Proteins in extracellular vesicles from post-mortem human prefrontal cortex, hippocampus and caudate in schizophrenia and controls

Extracellular vesicles were enriched from detergent-free homogenates of post-mortem grey matter from the dorsolateral prefrontal cortex, hippocampus and caudate nucleus of people with schizophrenia and of controls matched for sex, age and post-mortem delay. Each replicate pools tissue from five individuals. Vesicles were separated by acetone precipitation, which keeps the hydrophobic vesicle fraction in the supernatant, and proteins were quantified by label-free spectral counting. Extracellular vesicles carry proteins between brain cells and may reflect the state of the cells that released them.

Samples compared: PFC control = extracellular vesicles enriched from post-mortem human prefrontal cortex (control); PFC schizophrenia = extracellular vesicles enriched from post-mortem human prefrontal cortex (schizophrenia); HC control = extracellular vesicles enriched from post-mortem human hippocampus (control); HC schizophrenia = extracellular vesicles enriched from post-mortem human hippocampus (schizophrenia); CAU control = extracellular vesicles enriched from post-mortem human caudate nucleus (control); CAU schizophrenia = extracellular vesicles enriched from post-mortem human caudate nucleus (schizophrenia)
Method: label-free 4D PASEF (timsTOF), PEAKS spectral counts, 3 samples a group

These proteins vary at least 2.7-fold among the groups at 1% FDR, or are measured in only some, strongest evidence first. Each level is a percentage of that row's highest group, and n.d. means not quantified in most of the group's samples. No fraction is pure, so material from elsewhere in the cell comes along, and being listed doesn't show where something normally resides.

Proenkephalin-A (PENK): PFC control = 3, PFC schizophrenia = n.d., HC control = 3, HC schizophrenia = n.d., CAU control = 100, CAU schizophrenia = 66; Protein phosphatase 1 regulatory subunit 1B (PPP1R1B): PFC control = 19, PFC schizophrenia = 18, HC control = 12, HC schizophrenia = 23, CAU control = 86, CAU schizophrenia = 100; G protein-regulated inducer of neurite outgrowth 3 (GPRIN3): PFC control = n.d., PFC schizophrenia = n.d., HC control = 10, HC schizophrenia = 5, CAU control = 100, CAU schizophrenia = 81; Plectin (PLEC): PFC control = 23, PFC schizophrenia = 45, HC control = 100, HC schizophrenia = 74, CAU control = 34, CAU schizophrenia = 52; Proline-rich transmembrane protein 1 (PRRT1): PFC control = 31, PFC schizophrenia = 26, HC control = 93, HC schizophrenia = 100, CAU control = 48, CAU schizophrenia = 37; ProSAAS (PCSK1N): PFC control = 83, PFC schizophrenia = 94, HC control = 30, HC schizophrenia = 58, CAU control = 82, CAU schizophrenia = 100.

Proenkephalin, DARPP-32 (PPP1R1B) and GPRIN3 are highest in caudate vesicles in both groups, matching the striatal medium spiny neurons that express them, while the synaptic protein PRRT1 is highest in hippocampus. Vesicles enriched this way from tissue homogenates are not pure, so some signal may come from tissue proteins carried along with them.